Title: Bacteroides thetaiotaomicron VPI-5482 proteome during growth on glucose, mucin, or dietary protein sources (1 to 229 of 459)

Bacteroides thetaiotaomicron, a common human and mouse gut bacterium, was grown anaerobically in a defined minimal medium. The sole carbon source was glucose, porcine mucin, or a purified dietary protein: egg white, soy, or torula yeast. The dietary proteins were pre-solubilized in sodium hydroxide, and the glucose was prepared the same way. The bacterium degrades glycans through polysaccharide utilization loci (PULs), gene clusters that each encode a SusC-type outer-membrane transporter, a SusD-type glycan-binding protein and matching glycoside hydrolases, so which loci are expressed indicates which glycans the cells are using.

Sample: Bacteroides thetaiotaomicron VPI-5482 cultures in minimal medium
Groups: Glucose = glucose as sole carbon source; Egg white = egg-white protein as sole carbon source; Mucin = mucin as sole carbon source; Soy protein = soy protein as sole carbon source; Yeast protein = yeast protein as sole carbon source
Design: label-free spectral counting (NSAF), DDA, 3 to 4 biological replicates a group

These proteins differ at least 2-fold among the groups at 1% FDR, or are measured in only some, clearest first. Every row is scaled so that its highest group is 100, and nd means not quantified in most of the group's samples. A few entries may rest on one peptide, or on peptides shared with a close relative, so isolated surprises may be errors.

Gene,Protein name,Glucose,Egg white,Mucin,Soy protein,Yeast protein
BT_3985,Lipoprotein,<1,90,20,100,19
BT_3983,SusC homolog,<1,84,20,100,17
BT_4247,SusC homolog,<1,2,100,2,3
BT_1973,Glutamate dehydrogenase,2,50,100,75,16
BT_1039,SusD homolog,2,100,51,5,<1
fucI,L-fucose isomerase,3,18,100,28,23
BT_4244,Peptidase M60 domain-containing protein,nd,<1,100,nd,nd
BT_0506,Beta-hexosaminidase,2,100,58,27,3
susB,"Glucan 1,4-alpha-glucosidase SusB",2,6,100,100,50
BT_4246,SusD homolog,nd,3,100,2,1
susC,TonB-dependent receptor SusC,nd,2,92,100,45
BT_1529,Two-component system response regulator,6,100,73,99,83
BT_3348,Putative unsaturated glucuronyl hydrolase,2,7,100,5,6
BT_4243,Glycosyl hydrolase family 109 protein 1,3,32,100,17,11
BT_4667,Beta-galactosidase,nd,nd,<1,100,nd
BT_3788,SusC homolog,<1,1,<1,<1,100
hepC,Heparin-sulfate lyase,nd,1,100,3,nd
BT_4411,DUF4627 domain-containing protein,4,4,100,3,5
BT_3329,DUF4988 domain-containing protein,nd,2,100,nd,nd
BT_0694,"ABC transporter, ATP-binding protein",3,100,8,9,8
BT_1036,"Coagulation factor 5/8 type, C-terminal",nd,100,54,2,nd
BT_3868,"Beta-N-hexosaminidase, glycosyl hyrolase family 20",6,65,100,46,25
BT_2167,Tetracycline resistance protein TetQ,6,81,100,92,94
BT_0488,2-dehydro-3-deoxygluconokinase,5,22,100,48,14
BT_3988,Putative peptidoglycan bound protein,4,90,31,100,27
BT_4245,DUF1735 domain-containing protein,nd,3,100,3,1
BT_4114,SusC homolog,nd,2,6,100,nd
BT_2626,SusC homolog,<1,<1,1,1,100
BT_1040,,nd,100,54,5,nd
BT_1042,SusC homolog,nd,100,71,3,nd
BT_1037,Concanavalin A-like lectin/glucanase,nd,100,56,5,nd
BT_4660,SusC homolog,nd,2,100,nd,<1
BT_2624,DUF4361 domain-containing protein,nd,2,2,<1,100
BT_4241,beta-galactosidase (EC 3.2.1.23) (Lactase),7,36,100,30,13
BT_2625,SusD homolog,nd,1,1,1,100
BT_1038,Putative secreted endoglycosidase,nd,100,58,2,nd
BT_0459,Beta-hexosaminidase,10,76,100,58,41
BT_3349,Endo-4-O-sulfatase,nd,3,100,nd,nd
BT_2199,"Alpha-1,2-mannosidase",5,7,7,8,100
BT_3331,SusD homolog,nd,3,100,nd,nd
BT_4404,SusC homolog,nd,100,34,48,6
BT_3990,"Putative alpha-1,2-mannosidase",5,95,25,100,31
BT_3789,SusD homolog,<1,1,<1,2,100
BT_2620,Alpha-glucosidase,2,2,2,2,100
BT_2629,"Putative alpha-1,2-mannosidase",nd,3,2,nd,100
BT_4671,SusC homolog,nd,4,4,100,5
BT_0902,DNA-binding protein,9,100,97,74,42
BT_4296,MscS mechanosensitive ion channel,nd,32,100,17,4
BT_0356,Aldose 1-epimerase (EC 5.1.3.3),9,57,62,100,26
BT_2824,Beta-glucanase,nd,5,100,nd,nd
BT_1210,Cytochrome D ubiquinol oxidase subunit I,6,100,84,63,39
BT_1196,Pyruvate carboxylase subunit B,6,82,100,55,13
BT_1032,"Alpha-1,2-mannosidase family protein",3,100,47,54,6
susD,Starch-binding protein SusD,nd,6,86,100,43
BT_3840,Putative RNA-binding protein rbpA,100,8,18,10,64
BT_3773,"Alpha-1,2-mannosidase, putative",3,4,3,4,100
susF,Outer membrane protein SusF,nd,4,87,100,38
BT_3854,SusC homolog,1,nd,nd,nd,100
BT_4661,DUF4958 domain-containing protein,10,6,100,4,7
BT_1035,"Coagulation factor 5/8 type, C-terminal",nd,100,35,5,nd
BT_1449,Biotin carboxylase (EC 6.3.4.14) (Acetyl-coenzyme A carboxylase biotin carboxylase subunit A),9,97,100,86,37
BT_4112,Putative Fibronectin,nd,nd,4,100,nd
bioD,ATP-dependent dethiobiotin synthetase BioD (EC 6.3.3.3) (DTB synthetase) (DTBS) (Dethiobiotin synthase),6,50,52,62,100
BT_3332,SusC homolog,nd,nd,100,nd,5
BT_2822,BACON domain-containing protein,nd,8,100,nd,nd
BT_4113,SusD homolog,nd,nd,6,100,nd
BT_4337,Beta-hexosaminidase,12,77,100,36,23
BT_0350,Xylulose kinase (Xylulokinase),6,36,35,100,31
BT_2034,Two-component system response regulator,8,72,100,81,64
BT_2823,BACON domain-containing protein,nd,8,100,nd,nd
BT_3784,"Putative alpha-1,2-mannosidase",nd,1,nd,nd,100
BT_4407,Concanavalin A-like lectin/glucanase,nd,100,36,50,8
BT_1636,Arylsulfatase,nd,60,100,30,10
BT_4395,O-GlcNAcase BT_4395,10,70,100,58,39
BT_2821,SusD homolog,nd,9,100,nd,nd
BT_3232,Gluconate 5-dehydrogenase,25,19,100,30,25
BT_4298,SusC homolog,nd,29,100,8,4
BT_4050,beta-galactosidase (EC 3.2.1.23) (Lactase),nd,48,100,32,14
BT_4657,Heparinase III protein,nd,nd,100,nd,5
BT_1624,Putative secreted sulfatase,10,89,100,42,39
BT_3904,Putative multidrug resistance protein,16,46,85,90,100
kduI2,4-deoxy-L-threo-5-hexosulose-uronate ketol-isomerase 2,9,17,100,23,22
susE,Outer membrane protein SusE,nd,7,88,100,52
BT_3958,SusC homolog,7,100,41,35,35
BT_3774,Alpha-mannosidase,nd,6,4,4,100
BT_0368,Alpha-L-arabinofuranosidase A,nd,10,15,100,21
BT_3781,Metal-independent alpha-mannosidase,nd,4,4,4,100
BT_0644,"Pyruvate, phosphate dikinase (EC 2.7.9.1)",15,71,96,87,100
BT_2118,"Transporter, AcrB/D/F family",nd,13,89,100,93
BT_1759,"Levanase (2,6-beta-D-fructofuranosidase)",100,21,27,82,7
BT_3861,Concanavalin A-like lectin/glucanase,nd,3,nd,nd,100
BT_3767,Lactaldehyde reductase,13,76,100,81,96
BT_4305,Putative alpha-amylase,17,84,100,81,87
kduI1,4-deoxy-L-threo-5-hexosulose-uronate ketol-isomerase 1,12,28,100,28,23
BT_3790,DUF4361 domain-containing protein,nd,2,2,2,100
BT_2820,SusC homolog,nd,11,100,nd,nd
araA,L-arabinose isomerase,11,26,40,100,19
BT_2159,Putative oxidoreductase,68,14,8,14,100
BT_4240,APH domain-containing protein,6,46,100,41,48
BT_3787,IPT/TIG domain-containing protein,<1,<1,nd,1,100
BT_3905,Putative alkaline protease aprF,21,53,91,89,100
BT_2818,SusC homolog,nd,12,100,nd,nd
BT_1033,"1,4-beta-mannosyl-N-acetylglucosamine phosphorylase",14,100,71,77,24
BT_1819,Winged helix-turn-helix domain-containing protein,7,70,100,54,63
BT_4406,Putative secreted endoglycosidase,nd,100,32,40,12
BT_1046,SusC homolog,nd,90,100,12,nd
BT_0925,"ABC transporter, ATP-binding protein",11,64,100,78,75
BT_1763,SusC homolog,45,20,12,100,25
BT_4295,Putative chitobiase,nd,20,100,9,4
BT_4304,Glycoside transferase family 4,17,71,100,81,62
BT_1956,Putative cell surface protein,100,16,9,9,27
BT_0901,Putative universal stress protein UspA,25,92,100,91,32
BT_1762,SusD homolog,52,17,10,100,14
BT_1838,Putative alanyl dipeptidyl peptidase,19,71,100,54,31
BT_0348,Alpha-L-arabinofuranosidase,nd,13,10,100,12
BT_1915,Biotin carboxylase (EC 6.3.4.14) (Acetyl-coenzyme A carboxylase biotin carboxylase subunit A),100,32,26,28,16
BT_3310,SusC homolog,14,14,14,19,100
BT_4299,Putative cell surface protein,nd,46,100,8,6
BT_3987,Endo-beta-N-acetylglucosaminidase F1,nd,87,30,100,26
BT_2360,Transcriptional regulator,11,63,100,79,83
BT_3115,Putative proline dehydrogenase/delta-1-pyrroline-5-carboxylate dehydraogenase,nd,65,100,46,8
BT_2819,SusD homolog,nd,11,100,nd,nd
BT_1731,DUF4924 family protein,13,90,100,95,80
BT_0461,Beta-galactosidase,nd,63,100,39,14
BT_0147,Lipoprotein,100,6,15,8,65
BT_2631,Glycoside hydrolase family 73,13,17,15,19,100
BT_0489,Putative gluconate aldolase,14,27,100,53,26
BT_3994,"Putative alpha-1,2-mannosidase",8,88,55,100,28
BT_1450,Propionyl-CoA carboxylase beta chain,12,100,98,86,44
BT_0458,Beta-mannosidase,14,94,100,70,38
ung,Uracil-DNA glycosylase,16,81,72,83,100
BT_3874,DUF4488 domain-containing protein,20,100,85,64,12
BT_1626,Beta-galactosidase (EC 3.2.1.23) (Lactase),nd,72,100,12,nd
BT_1528,histidine kinase (EC 2.7.13.3),17,100,44,64,53
BT_3885,"Putative phosphohydrolase, Icc family",21,88,100,62,38
BT_0364,SusC homolog,nd,9,nd,100,40
BT_3233,Galactose mutarotase-like protein,16,22,100,30,19
BT_1596,"Delta 4,5-hexuronate-2-O-sulfatase",nd,10,100,15,15
BT_1842,Alpha-L-fucosidase,13,81,100,66,52
BT_3984,SusD homolog,nd,80,21,100,16
BT_3783,Putative endonuclease/exonuclease/phosphatase family protein,8,8,11,9,100
BT_1275,L-fuculose kinase,nd,nd,100,28,13
BT_1628,Putative sulfatase yidJ,nd,39,100,11,22
BT_1998,Anaerobic ribonucleoside-triphosphate reductase,100,22,31,25,85
BT_1274,L-fuculose-1-phosphate aldolase,nd,14,100,24,13
sucD,Succinate--CoA ligase,18,100,100,84,71
BT_0970,D-ribitol-5-phosphate phosphatase,100,65,66,58,21
BT_0693,"Putative ABC transport system, membrane protein",nd,100,14,nd,15
BT_2632,Metal-independent alpha-mannosidase,10,7,6,6,100
BT_1487,Quinonprotein alcohol dehydrogenase-like protein,100,29,14,22,35
BT_1490,YncE family protein,100,10,6,12,29
AB5-1_Cage1_bin.90_00587,"Uroporphyrinogen-III synthase HemD, putative",100,26,30,34,72
BT_2202,"Putative outer membrane protein, probably involved in nutrient binding",nd,nd,8,nd,100
BT_0695,"ABC transporter, permease protein",nd,100,11,15,nd
BT_1896,Putative cell surface antigen,39,10,11,nd,100
BT_3340,Beta-galactosidase (EC 3.2.1.23) (Lactase),17,54,61,68,100
BT_1696,Oxaloacetate decarboxylase beta chain,16,54,100,90,76
glaB,"Alpha-1,3-galactosidase B",8,47,61,67,100
rsmI,Ribosomal RNA small subunit methyltransferase I (EC 2.1.1.198) (16S rRNA 2'-O-ribose C1402 methyltransferase) (rRNA (cytidine-2'-O-)-methyltransferase RsmI),11,100,61,63,26
BT_3742,DUF5018 domain-containing protein,59,26,46,54,100
BT_1879,Protease IV,19,100,85,72,61
BT_3737,YtxH domain-containing protein,19,85,89,58,100
BT_3169,Alpha-xylosidase,nd,33,100,17,16
uxaC,Uronate isomerase,23,44,56,100,47
BT_3654,Beta-galactosidase,nd,17,12,100,nd
BT_3786,"Two-component system sensor histidine kinase/response regulator, hybrid (One-component system)",nd,12,15,nd,100
BT_0683,Alpha-glucosidase,nd,100,31,89,10
BT_4394,Beta-hexosaminidase,nd,59,100,41,21
BT_4303,Glycogen debranching enzyme-related protein (4-alpha-glucanotransferase),28,89,100,86,92
BT_3991,"Putative alpha-1,2-mannosidase",nd,87,27,100,15
BT_2751,Neuramindase-like protein,nd,68,100,59,24
AB5-1_Cage1_bin.90_01182,,nd,12,17,nd,100
BT_3962,Glycoside hydrolase family 92,14,52,30,37,100
BT_1088,PorV domain-containing protein,24,91,100,66,45
BT_2630,Endo/exonuclease/phosphatase domain-containing protein,16,15,20,18,100
BT_4297,SusD homolog,nd,31,100,13,12
BT_1332,Pyridoxal phosphate homeostasis protein (PLP homeostasis protein),16,92,100,78,18
BT_2806,SusD homolog,nd,nd,10,43,100
BT_4656,N-acetylglucosamine-6-O-sulfatase,nd,14,100,nd,nd
BT_2805,SusC homolog,nd,11,31,38,100
BT_0355,Na+/glucose cotransporter,nd,16,31,100,18
BT_2527,Uridine kinase (Uridine monophosphokinase),17,77,100,80,72
BT_3899,Transcriptional regulator,21,79,86,100,91
BT_1697,Pyruvate carboxylase subunit B,22,46,58,57,100
BT_3305,Fructokinase,17,82,92,100,65
BT_2158,Putative dehydrogenase,30,20,26,18,100
BT_2409,Putative TonB-dependent outer membrane protein,100,32,38,34,21
BT_3959,SusD homolog,nd,100,24,18,nd
BT_0784,Putative RNA-binding protein,100,nd,18,nd,62
hutU,Urocanate hydratase (Urocanase) (EC 4.2.1.49) (Imidazolonepropionate hydrolase),15,40,100,52,26
BT_1334,PhoH-like protein,36,85,100,83,71
BT_1554,Alanine dehydrogenase (EC 1.4.1.1),nd,81,100,59,21
atpH,ATP synthase subunit delta,15,66,100,83,52
AB6-1_Cage3_bin.98_01916,,25,100,90,90,55
BT_1952,"Fe3+ ABC transporter, periplasmic iron-binding protein",100,36,39,35,20
BT_2480,"Aminotransferase, class IV",100,13,14,nd,nd
BT_1895,DUF4430 domain-containing protein,100,39,14,41,91
dut,Deoxyuridine 5'-triphosphate nucleotidohydrolase,100,21,32,17,44
AB6-1_Cage3_bin.98_01082,,nd,68,100,13,nd
BT_3355,Putative auxin-regulated protein,21,47,84,75,100
bioB,Biotin biosynthesis bifunctional protein BioAB,32,41,34,42,100
BT_0898,ATP-dependent Clp protease,100,28,25,39,50
BT_1869,Transposase,100,34,19,19,89
BT_3677,DUF2264 domain-containing protein,nd,36,17,100,nd
BT_3638,Na+/H+ anti-porter,23,98,77,100,45
BT_1300,DUF2764 domain-containing protein,24,78,98,81,100
rplO,Large ribosomal subunit protein uL15,100,30,37,32,74
BT_2693,glutamate formimidoyltransferase (EC 2.1.2.5),nd,100,91,74,21
BT_3986,Putative patatin-like protein,nd,85,32,100,26
BT_2564,AhpC/TSA family protein,22,72,78,74,100
BT_2119,"Transmembrane protein, possibly involved in transport",nd,17,100,86,80
BT_4682,Glycoside hydrolase family 95,16,79,71,62,100
BT_4194,Putative integral membrane protein,25,78,98,100,77
BT_3686,Neuraminidase,24,21,42,100,48
rnfC,Ion-translocating oxidoreductase complex subunit C (EC 7.-.-.-) (Rnf electron transport complex subunit C),18,56,100,66,53
BT_1574,Putative outer membrane protein,100,39,12,47,nd
BT_2146,4-alpha-glucanotransferase (EC 2.4.1.25) (Amylomaltase) (Disproportionating enzyme),28,100,69,85,71
BT_2156,Putative sugar phosphate isomerase/epimerase,39,24,24,22,100
clpP,ATP-dependent Clp protease proteolytic subunit,100,32,37,39,68
BT_0653,"ThiS protein, involved in thiamine biosynthesis",41,44,47,23,100
BT_3760,argininosuccinate synthase (EC 6.3.4.5) (Citrulline--aspartate ligase),100,51,35,45,44
BT_2690,Histidine ammonia-lyase (EC 4.3.1.3),17,99,100,80,53
BT_4293,AAA-ATPase_like domain-containing protein,22,100,98,80,45
BT_4738,Formate acetyltransferase (EC 2.3.1.54) (Pyruvate formate-lyase),100,35,37,38,35
uxaB,Altronate oxidoreductase,31,74,100,96,49
susA,Neopullulanase SusA,nd,nd,65,100,11
BT_3527,"Alpha-1,2-mannosidase",nd,19,21,17,100
BT_2008,YicC-like family protein,16,89,98,100,92
BT_1986,ribose-5-phosphate isomerase (EC 5.3.1.6),47,100,62,73,15

Mucin and each dietary protein source are marked by their own sets of utilization-locus proteins. The SusC homologs BT_3788 and BT_2626 peak sharply with yeast protein, and both sit in loci known for degrading yeast alpha-mannan, which fits the heavily mannosylated yeast mannoproteins. Mucin brings up a mucin-glycan locus (BT_4243–BT_4247, which includes an M60-family mucinase), heparin-sulfate lyase and L-fucose isomerase, while the BT_1036–BT_1042 locus is highest on egg white and lower on mucin.